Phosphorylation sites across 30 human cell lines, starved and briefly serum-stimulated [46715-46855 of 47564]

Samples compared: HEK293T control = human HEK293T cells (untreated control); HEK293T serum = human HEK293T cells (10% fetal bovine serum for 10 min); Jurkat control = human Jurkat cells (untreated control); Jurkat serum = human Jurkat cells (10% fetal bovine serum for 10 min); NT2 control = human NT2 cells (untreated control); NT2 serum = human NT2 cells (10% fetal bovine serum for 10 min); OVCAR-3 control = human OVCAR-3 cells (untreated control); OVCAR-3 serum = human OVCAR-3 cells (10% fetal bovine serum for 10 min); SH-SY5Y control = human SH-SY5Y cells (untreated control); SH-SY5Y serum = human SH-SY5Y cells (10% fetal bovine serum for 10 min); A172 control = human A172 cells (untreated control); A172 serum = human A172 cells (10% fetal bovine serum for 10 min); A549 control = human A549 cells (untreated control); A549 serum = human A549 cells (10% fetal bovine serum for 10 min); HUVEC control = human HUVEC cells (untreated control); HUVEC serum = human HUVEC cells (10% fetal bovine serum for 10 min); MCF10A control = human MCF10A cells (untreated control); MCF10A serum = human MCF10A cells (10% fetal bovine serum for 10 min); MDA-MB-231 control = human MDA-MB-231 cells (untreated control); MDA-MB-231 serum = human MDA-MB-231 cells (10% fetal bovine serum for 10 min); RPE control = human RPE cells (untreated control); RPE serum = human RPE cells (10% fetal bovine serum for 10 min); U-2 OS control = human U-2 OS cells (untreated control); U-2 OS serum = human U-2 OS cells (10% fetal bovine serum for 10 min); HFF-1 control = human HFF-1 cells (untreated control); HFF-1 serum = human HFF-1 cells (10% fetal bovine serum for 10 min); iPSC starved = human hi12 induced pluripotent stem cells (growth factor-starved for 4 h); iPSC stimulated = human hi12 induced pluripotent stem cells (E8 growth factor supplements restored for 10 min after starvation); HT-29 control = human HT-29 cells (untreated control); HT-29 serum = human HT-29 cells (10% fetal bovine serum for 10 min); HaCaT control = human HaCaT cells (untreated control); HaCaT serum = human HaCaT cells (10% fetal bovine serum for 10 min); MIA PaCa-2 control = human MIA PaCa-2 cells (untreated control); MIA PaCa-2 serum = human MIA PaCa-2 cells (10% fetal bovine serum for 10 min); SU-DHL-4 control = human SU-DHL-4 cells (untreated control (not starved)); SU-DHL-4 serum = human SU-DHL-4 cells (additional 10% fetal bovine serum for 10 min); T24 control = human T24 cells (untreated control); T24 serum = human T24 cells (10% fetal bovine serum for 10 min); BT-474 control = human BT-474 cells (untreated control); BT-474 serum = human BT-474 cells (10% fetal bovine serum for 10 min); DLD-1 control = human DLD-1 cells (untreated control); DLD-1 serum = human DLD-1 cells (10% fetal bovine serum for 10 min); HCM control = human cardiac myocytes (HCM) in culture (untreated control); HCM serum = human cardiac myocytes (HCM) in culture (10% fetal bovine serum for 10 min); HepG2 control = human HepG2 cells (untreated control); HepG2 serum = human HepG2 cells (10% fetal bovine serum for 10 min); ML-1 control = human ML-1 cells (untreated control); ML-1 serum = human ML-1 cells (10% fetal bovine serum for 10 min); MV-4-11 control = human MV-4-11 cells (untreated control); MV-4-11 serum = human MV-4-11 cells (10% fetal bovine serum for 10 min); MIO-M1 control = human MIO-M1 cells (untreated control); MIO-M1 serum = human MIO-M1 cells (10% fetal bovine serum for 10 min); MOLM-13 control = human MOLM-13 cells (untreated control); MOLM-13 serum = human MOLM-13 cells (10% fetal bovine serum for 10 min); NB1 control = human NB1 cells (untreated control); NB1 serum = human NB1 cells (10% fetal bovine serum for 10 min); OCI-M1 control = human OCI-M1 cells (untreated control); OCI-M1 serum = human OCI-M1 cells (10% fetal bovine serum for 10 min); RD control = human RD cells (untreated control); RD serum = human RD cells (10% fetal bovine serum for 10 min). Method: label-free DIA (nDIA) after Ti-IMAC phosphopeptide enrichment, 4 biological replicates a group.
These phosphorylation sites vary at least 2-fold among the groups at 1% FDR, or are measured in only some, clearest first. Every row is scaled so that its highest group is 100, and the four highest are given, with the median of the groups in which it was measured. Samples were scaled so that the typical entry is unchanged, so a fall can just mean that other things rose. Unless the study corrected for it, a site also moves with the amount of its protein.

Symbol	Site	Accession	Protein name	Levels
CDK1	Y181	P06493	Cyclin-dependent kinase 1	iPSC starved (100), iPSC stimulated (20)
TESPA1	S151	A2RU30	Protein TESPA1	SU-DHL-4 serum (100), SU-DHL-4 control (94), OCI-M1 control (40), OCI-M1 serum (33)
MTMR12	S684	Q9C0I1	Myotubularin-related protein 12	SU-DHL-4 serum (100), SU-DHL-4 control (75), OVCAR-3 serum (39), OVCAR-3 control (20)
AKT1S1	S202	Q96B36	Proline-rich AKT1 substrate 1	BT-474 control (100), BT-474 serum (24)
ZNF462	S1079	Q96JM2	Zinc finger protein 462	iPSC starved (100), SH-SY5Y serum (69), iPSC stimulated (63), SH-SY5Y control (46), median of 6 (46)
RPL32	S94	P62910	Large ribosomal subunit protein eL32	MV-4-11 serum (100), MV-4-11 control (79), MOLM-13 control (31), MOLM-13 serum (24)
NSD1	S979	Q96L73	Histone-lysine N-methyltransferase, H3 lysine-36 specific	iPSC starved (100), HEK293T control (89), HEK293T serum (88), iPSC stimulated (81), median of 6 (81)
KTN1	S79	Q86UP2	Kinectin	OVCAR-3 serum (100), OVCAR-3 control (22)
PHIP	S1274	Q8WWQ0	PH-interacting protein	BT-474 serum (100), MOLM-13 control (99), BT-474 control (87), RD control (52), median of 10 (42)
MET	Y1356	P08581	Hepatocyte growth factor receptor	HT-29 control (100), HT-29 serum (88), MCF10A control (38), MCF10A serum (20)
RUBCNL	S11	Q9H714	Protein associated with UVRAG as autophagy enhancer	SU-DHL-4 serum (100), SU-DHL-4 control (40), MOLM-13 control (30), MOLM-13 serum (26), median of 6 (26)
KIFC1	S71	Q9BW19	Kinesin-like protein KIFC1	OVCAR-3 serum (100), OVCAR-3 control (23)
MLIP	T831	Q5VWP3	Muscular LMNA-interacting protein	HepG2 serum (100), HepG2 control (23)
ACACB	S195	O00763	Acetyl-CoA carboxylase 2	ML-1 control (100), ML-1 serum (100), HepG2 control (64), HepG2 serum (41)
AHNAK	S298	Q09666	Neuroblast differentiation-associated protein AHNAK	HFF-1 serum (100), HFF-1 control (31), MDA-MB-231 serum (28), MDA-MB-231 control (22)
CCDC80	S409	Q76M96	Coiled-coil domain-containing protein 80	HCM control (100), HCM serum (86), HFF-1 serum (25), HFF-1 control (24)
MACF1	S33	Q9UPN3	Microtubule-actin cross-linking factor 1, isoforms 1/2/3/4/5	ML-1 control (100), ML-1 serum (54), A172 control (33), iPSC starved (32), median of 6 (32)
FBXO38	S792	Q6PIJ6	F-box only protein 38	T24 serum (100), T24 control (82), Jurkat control (75), SU-DHL-4 control (67), median of 6 (67)
RASSF2	Y187	P50749	Ras association domain-containing protein 2	HepG2 control (100), HepG2 serum (78), HFF-1 control (25), HFF-1 serum (20)
TBRG4	S92	Q969Z0	FAST kinase domain-containing protein 4	BT-474 serum (100), BT-474 control (97), A549 control (31), A549 serum (21)
MARCKS	S128	P29966	Myristoylated alanine-rich C-kinase substrate	HFF-1 control (100), HFF-1 serum (80), MDA-MB-231 serum (58), MDA-MB-231 control (51), median of 6 (51)
SREBF1	S434	P36956	Sterol regulatory element-binding protein 1	MDA-MB-231 serum (100), MDA-MB-231 control (20)
SYNPO2L	S446	Q9H987	Synaptopodin 2-like protein	RD serum (100), RD control (98), HFF-1 serum (59), HFF-1 control (23)
NPHP3	S1304	Q7Z494	Nephrocystin-3	U-2 OS control (100), U-2 OS serum (23)
ZKSCAN2	S136	Q63HK3	Zinc finger protein with KRAB and SCAN domains 2	SH-SY5Y control (100), SH-SY5Y serum (100), NT2 control (68), NT2 serum (63), median of 6 (63)
ARHGAP32	T1295	A7KAX9	Rho GTPase-activating protein 32	DLD-1 serum (100), MCF10A serum (89), DLD-1 control (80), MCF10A control (27)
TAP1	S169	Q03518	Antigen peptide transporter 1	A549 control (100), A549 serum (27)
KIAA1549	T1654	Q9HCM3	UPF0606 protein KIAA1549	NB1 serum (100), NB1 control (21)
FAM171A1	S395	Q5VUB5	Protein FAM171A1	MCF10A serum (100), MCF10A control (20)
AZI2	S357	Q9H6S1	5-azacytidine-induced protein 2	Jurkat control (100), Jurkat serum (25)
GULP1	T214	Q9UBP9	PTB domain-containing engulfment adapter protein 1	RPE serum (100), RPE control (19)
EHMT2	T50	Q96KQ7	Histone-lysine N-methyltransferase EHMT2	RPE control (100), RPE serum (23)
EPB41	S505	P11171	Protein 4.1	NT2 serum (100), NT2 control (88), ML-1 serum (59), OVCAR-3 serum (59), median of 6 (59)
EFHD2	S183	Q96C19	EF-hand domain-containing protein D2	ML-1 control (100), ML-1 serum (22)
EPRS1	S1350	P07814	Bifunctional glutamate/proline--tRNA ligase	Jurkat serum (100), DLD-1 control (98), Jurkat control (92), MOLM-13 serum (70), median of 12 (35)
AMER1	Y570	Q5JTC6	APC membrane recruitment protein 1	OCI-M1 serum (100), OCI-M1 control (24)
MTMR1	S664	Q13613	Phosphatidylinositol-3-phosphate phosphatase MTMR1	MCF10A serum (100), MCF10A control (22)
ADIPOR2	T14	Q86V24	Adiponectin receptor protein 2	MOLM-13 serum (100), MOLM-13 control (88), T24 control (34), OCI-M1 control (28), median of 6 (28)
ANKMY2	S403	Q8IV38	Ankyrin repeat and MYND domain-containing protein 2	Jurkat serum (100), Jurkat control (23)
PKN1	S561	Q16512	Serine/threonine-protein kinase N1	Jurkat control (100), Jurkat serum (24)
BPTF	S1131	Q12830	Nucleosome-remodeling factor subunit BPTF	Jurkat control (100), Jurkat serum (49), SU-DHL-4 serum (33), SU-DHL-4 control (22)
ZNF296	Y98	Q8WUU4	Zinc finger protein 296	MV-4-11 serum (100), SU-DHL-4 serum (97), MOLM-13 control (75), MV-4-11 control (74), median of 6 (74)
UIMC1	T80	Q96RL1	BRCA1-A complex subunit RAP80	MIA PaCa-2 serum (100), MIA PaCa-2 control (83), ML-1 serum (23), ML-1 control (22)
MAX	S118	P61244	Protein max	MV-4-11 serum (100), MV-4-11 control (92), OCI-M1 control (51), OCI-M1 serum (33)
DOT1L	S983	Q8TEK3	Histone-lysine N-methyltransferase, H3 lysine-79 specific	MOLM-13 serum (100), MOLM-13 control (96), SH-SY5Y serum (41), SH-SY5Y control (34)
FGD5	S642	Q6ZNL6	FYVE, RhoGEF and PH domain-containing protein 5	HUVEC control (100), NT2 serum (86), NT2 control (64), iPSC stimulated (31), median of 6 (31)
NUBP1	T38	P53384	Cytosolic Fe-S cluster assembly factor NUBP1	ML-1 serum (100), ML-1 control (21)
IRS4	S804	O14654	Insulin receptor substrate 4	HEK293T serum (100), HEK293T control (20)
PLIN3	S93	O60664	Perilipin-3	HCM serum (100), HCM control (22)
WDR77	S176	Q9BQA1	Methylosome protein WDR77	OCI-M1 control (100), Jurkat control (95), Jurkat serum (94), MOLM-13 serum (35), median of 6 (35)
MAP1B	S1960	P46821	Microtubule-associated protein 1B	SH-SY5Y serum (100), NB1 serum (57), NB1 control (40), SH-SY5Y control (20)
CROCC	S2012	Q5TZA2	Rootletin	Jurkat control (100), Jurkat serum (23)
FMNL2	S677	Q96PY5	Formin-like protein 2	ML-1 serum (100), ML-1 control (20)
TCF7L2	S62	Q9NQB0	Transcription factor 7-like 2	OVCAR-3 serum (100), OVCAR-3 control (20)
ANXA3	S167	P12429	Annexin A3	MCF10A control (100), T24 serum (96), MCF10A serum (76), T24 control (73), median of 6 (73)
WWC1	S144	Q8IX03	Protein KIBRA	BT-474 control (100), BT-474 serum (29)
BLTP1	S1429	Q2LD37	Bridge-like lipid transfer protein family member 1	HT-29 serum (100), HT-29 control (20)
ANKRD13C	S411	Q8N6S4	Ankyrin repeat domain-containing protein 13C	MDA-MB-231 serum (100), ML-1 serum (88), ML-1 control (88), MCF10A serum (75), median of 8 (71)
XPO7	S577	Q9UIA9	Exportin-7	MCF10A control (100), MCF10A serum (77), MOLM-13 serum (28), MOLM-13 control (24)
KRT5	S2	P13647	Keratin, type II cytoskeletal 5	HaCaT control (100), HaCaT serum (29)
DPYSL2	T458	Q16555	Dihydropyrimidinase-related protein 2	HCM control (100), NB1 serum (38), NB1 control (28), HCM serum (20)
ASCC3	T1426	Q8N3C0	Activating signal cointegrator 1 complex subunit 3	SU-DHL-4 control (100), MOLM-13 serum (72), MOLM-13 control (69), SU-DHL-4 serum (33), median of 6 (33)
SEMA4B	S789	Q9NPR2	Semaphorin-4B	ML-1 serum (100), ML-1 control (35)
BTK	Y223	Q06187	Tyrosine-protein kinase BTK	OCI-M1 serum (100), MV-4-11 serum (97), OCI-M1 control (88), MV-4-11 control (86), median of 8 (83)
ITCH	S429	Q96J02	E3 ubiquitin-protein ligase Itchy homolog	BT-474 control (100), BT-474 serum (43), RD control (39), RD serum (21)
IRAK4	S186	Q9NWZ3	Interleukin-1 receptor-associated kinase 4	MOLM-13 serum (100), MOLM-13 control (20)
ELF1	S417	P32519	ETS-related transcription factor Elf-1	HFF-1 control (100), HFF-1 serum (23)
ELAVL1	S60	Q15717	ELAV-like protein 1	MOLM-13 serum (100), SU-DHL-4 control (66), MOLM-13 control (48), SU-DHL-4 serum (22)
DENND4C	S1168	Q5VZ89	DENN domain-containing protein 4C	HEK293T control (100), HEK293T serum (20)
ANXA7	T474	P20073	Annexin A7	RPE control (100), RPE serum (22)
BAG1	S223	Q99933	BAG family molecular chaperone regulator 1	Jurkat control (100), SU-DHL-4 control (66), OVCAR-3 serum (45), OVCAR-3 control (42), median of 6 (42)
CLCN2	Y23	P51788	Chloride channel protein 2	A549 serum (100), A549 control (25)
CIC	S2328	Q96RK0	Protein capicua homolog	SU-DHL-4 control (100), SU-DHL-4 serum (22)
SNAP23	T69	O00161	Synaptosomal-associated protein 23	Jurkat control (100), Jurkat serum (22)
BTBD7	S819	Q9P203	BTB/POZ domain-containing protein 7	HEK293T control (100), HEK293T serum (23)
IL7R	S351	P16871	Interleukin-7 receptor subunit alpha	A172 control (100), A172 serum (22)
NOA1	Y77	Q8NC60	Nitric oxide-associated protein 1	OCI-M1 serum (100), OCI-M1 control (98), Jurkat serum (80), Jurkat control (49), median of 6 (49)
E2F8	S225	A0AVK6	Transcription factor E2F8	SU-DHL-4 control (100), SU-DHL-4 serum (24)
FOXC2	S243	Q99958	Forkhead box protein C2	HUVEC serum (100), HUVEC control (96), RPE control (79), RPE serum (31)
FRS3	S438	O43559	Fibroblast growth factor receptor substrate 3	NB1 serum (100), Jurkat control (59), Jurkat serum (41), NB1 control (29)
VAMP7	S168	P51809	Vesicle-associated membrane protein 7	HCM serum (100), HCM control (69), ML-1 serum (65), A172 control (64), median of 6 (64)
WAS	Y291	P42768	Actin nucleation-promoting factor WAS	OCI-M1 control (100), OCI-M1 serum (99), MOLM-13 control (94), MOLM-13 serum (86), median of 8 (63)
PRKDC	S3731	P78527	DNA-dependent protein kinase catalytic subunit	SU-DHL-4 control (100), SU-DHL-4 serum (56), OCI-M1 serum (54), OCI-M1 control (49), median of 6 (49)
PBXIP1	S407	Q96AQ6	Pre-B-cell leukemia transcription factor-interacting protein 1	HFF-1 control (100), HFF-1 serum (90), HCM control (88), HCM serum (64), median of 6 (64)
ATF3	T162	P18847	Cyclic AMP-dependent transcription factor ATF-3	HEK293T control (100), U-2 OS control (72), U-2 OS serum (69), HEK293T serum (63), median of 10 (48)
PTK2	Y1007	Q05397	Focal adhesion kinase 1	HT-29 control (100), HT-29 serum (93), A549 control (32), A549 serum (30)
ARHGAP4	T941	P98171	Rho GTPase-activating protein 4	NT2 control (100), NT2 serum (26)
UBE4B	S359	O95155	Ubiquitin conjugation factor E4 B	RD control (100), RD serum (92), U-2 OS control (56), U-2 OS serum (44)
APLP1	S366	P51693	Amyloid beta precursor like protein 1	RPE serum (100), RPE control (67), NB1 control (38), NB1 serum (28)
TET3	S1379	O43151	Methylcytosine dioxygenase TET3	NB1 control (100), SH-SY5Y control (96), OVCAR-3 control (44), SH-SY5Y serum (36), median of 6 (36)
CCDC88B	T1471	A6NC98	Coiled-coil domain-containing protein 88B	MV-4-11 control (100), SU-DHL-4 serum (78), MV-4-11 serum (74), MOLM-13 serum (39), median of 6 (39)
TACC2	S101	O95359	Transforming acidic coiled-coil-containing protein 2	DLD-1 control (100), DLD-1 serum (21)
CAP1	Y354	Q01518	Adenylyl cyclase-associated protein 1	SU-DHL-4 control (100), SU-DHL-4 serum (21)
SON	S1670	P18583	Protein SON	A172 control (100), SH-SY5Y serum (97), A172 serum (94), OVCAR-3 control (85), median of 18 (45)
LCORL	S204	Q8N3X6	Ligand-dependent nuclear receptor corepressor-like protein	NT2 serum (100), OCI-M1 control (49), OCI-M1 serum (41), NT2 control (24)
COL16A1	S1019	Q07092	Collagen alpha-1(XVI) chain	HFF-1 control (100), HFF-1 serum (21)
HERC2	T275	O95714	E3 ubiquitin-protein ligase HERC2	SU-DHL-4 control (100), OCI-M1 control (97), OCI-M1 serum (62), SU-DHL-4 serum (20)
C6orf132	S455	Q5T0Z8	Uncharacterized protein C6orf132	U-2 OS serum (100), U-2 OS control (22)
SPATS2L	Y361	Q9NUQ6	SPATS2-like protein	RD serum (100), ML-1 control (36), RD control (32), HepG2 serum (29), median of 6 (29)
COA5	S37	Q86WW8	Cytochrome c oxidase assembly factor 5	MV-4-11 serum (100), MV-4-11 control (86), Jurkat control (81), Jurkat serum (22)
DUOX1	T785	Q9NRD9	Dual oxidase 1	HaCaT serum (100), HaCaT control (21)
PKD1	Y796	P98161	Polycystin-1	RPE control (100), RPE serum (22)
GIGYF1	T374	O75420	GRB10-interacting GYF protein 1	RD serum (100), RD control (23)
GTF2B	S50	Q00403	Transcription initiation factor IIB	MOLM-13 serum (100), MOLM-13 control (23)
GPC4	S355	O75487	Glypican-4	iPSC stimulated (100), iPSC starved (27)
DIAPH1	T14	O60610	Protein diaphanous homolog 1	OCI-M1 control (100), MOLM-13 control (81), OCI-M1 serum (78), OVCAR-3 control (74), median of 8 (55)
IMPDH2	S160	P12268	Inosine-5'-monophosphate dehydrogenase 2	HEK293T serum (100), HEK293T control (22)
POLR1C	S226	O15160	DNA-directed RNA polymerases I and III subunit RPAC1	MOLM-13 serum (100), MOLM-13 control (73), OCI-M1 serum (34), OCI-M1 control (29)
RIN1	T85	Q13671	Ras and Rab interactor 1	A549 serum (100), A549 control (89), T24 control (60), T24 serum (39)
RHOBTB3	S318	O94955	Rho-related BTB domain-containing protein 3	HFF-1 serum (100), HaCaT control (55), HaCaT serum (26), HFF-1 control (24)
RASAL2	S28	Q9UJF2	Ras GTPase-activating protein nGAP	HT-29 control (100), HCM control (91), HCM serum (81), HT-29 serum (32)
TWF2	S167	Q6IBS0	Twinfilin-2	HT-29 control (100), HT-29 serum (31)
FAM83E	S364	Q2M2I3	Protein FAM83E	BT-474 control (100), BT-474 serum (99), HT-29 serum (56), HT-29 control (30)
APBA2	S8	Q99767	Amyloid-beta A4 precursor protein-binding family A member 2	ML-1 serum (100), ML-1 control (24)
KCNB1	S737	Q14721	Potassium voltage-gated channel subfamily B member 1	A172 control (100), MCF10A control (93), U-2 OS control (92), A172 serum (90), median of 10 (47)
SF1	T277	Q15637	Splicing factor 1	MOLM-13 control (100), MOLM-13 serum (26)
IRS1	Y662	P35568	Insulin receptor substrate 1	HCM control (100), HCM serum (72), MCF10A control (39), MCF10A serum (28)
ERBB2	S779	P04626	Receptor tyrosine-protein kinase erbB-2	BT-474 control (100), BT-474 serum (26)
KMT2A	S261	Q03164	Histone-lysine N-methyltransferase 2A	OCI-M1 control (100), OCI-M1 serum (95), HEK293T control (64), HEK293T serum (63), median of 6 (63)
AFDN	S1357	P55196	Afadin	HUVEC serum (100), HUVEC control (27)
SYNPO	S909	Q8N3V7	Synaptopodin	ML-1 serum (100), ML-1 control (27)
ZNF766	S147	Q5HY98	Zinc finger protein 766	MV-4-11 serum (100), MV-4-11 control (91), OCI-M1 control (32), OCI-M1 serum (26)
FAM53A	S241	Q6NSI3	Protein FAM53A	HEK293T control (100), HEK293T serum (23)
L1TD1	S557	Q5T7N2	LINE-1 type transposase domain-containing protein 1	iPSC starved (100), iPSC stimulated (79), NT2 serum (62), NT2 control (38)
SOX3	T90	P41225	Transcription factor SOX-3	iPSC starved (100), iPSC stimulated (87), NT2 control (49), ML-1 control (41), median of 6 (41)
INCENP	S420	Q9NQS7	Inner centromere protein	Jurkat control (100), Jurkat serum (83), T24 serum (57), iPSC starved (48), median of 6 (48)
SEMA4C	S490	Q9C0C4	Semaphorin-4C	NT2 control (100), NT2 serum (24)
GOLGA8M	S260	H3BSY2	Golgin subfamily A member 8M	MOLM-13 control (100), MOLM-13 serum (77), MV-4-11 serum (46), MV-4-11 control (26)
ACSL1	S410	P33121	Long-chain-fatty-acid--CoA ligase 1	MOLM-13 serum (100), SU-DHL-4 control (87), MOLM-13 control (82), SU-DHL-4 serum (47), median of 6 (47)
ZFAND5	S72	O76080	AN1-type zinc finger protein 5	HaCaT control (100), HaCaT serum (74), T24 control (71), OVCAR-3 serum (59), median of 6 (59)
ARHGEF11	S851	O15085	Rho guanine nucleotide exchange factor 11	MCF10A control (100), MCF10A serum (72), NB1 serum (59), NB1 control (58), median of 6 (58)
CASKIN1	T771	Q8WXD9	Caskin-1	SH-SY5Y serum (100), SH-SY5Y control (32)
CLASP1	S1093	Q7Z460	CLIP-associating protein 1	MIA PaCa-2 control (100), MIA PaCa-2 serum (22)
SIGLEC6	S393	O43699	Sialic acid-binding Ig-like lectin 6	OCI-M1 control (100), OCI-M1 serum (28)
DENND4C	S1551	Q5VZ89	DENN domain-containing protein 4C	SH-SY5Y serum (100), SH-SY5Y control (23)
ITPRID2	S1040	P28290	Protein ITPRID2	ML-1 control (100), ML-1 serum (76), RPE control (27), RPE serum (25)
ECI1	S279	P42126	Enoyl-CoA delta isomerase 1, mitochondrial	HepG2 serum (100), HepG2 control (26)
CAPG	S10	P40121	Macrophage-capping protein	MCF10A control (100), MCF10A serum (99), MDA-MB-231 control (92), MV-4-11 serum (86), median of 12 (69)
DTL	S495	Q9NZJ0	Denticleless protein homolog	NT2 control (100), iPSC starved (86), iPSC stimulated (27), NT2 serum (27)
CHD3	S79	Q12873	Chromodomain-helicase-DNA-binding protein 3	SU-DHL-4 serum (100), SU-DHL-4 control (28)
GRIP2	S924	Q9C0E4	Glutamate receptor-interacting protein 2	NB1 control (100), NB1 serum (26)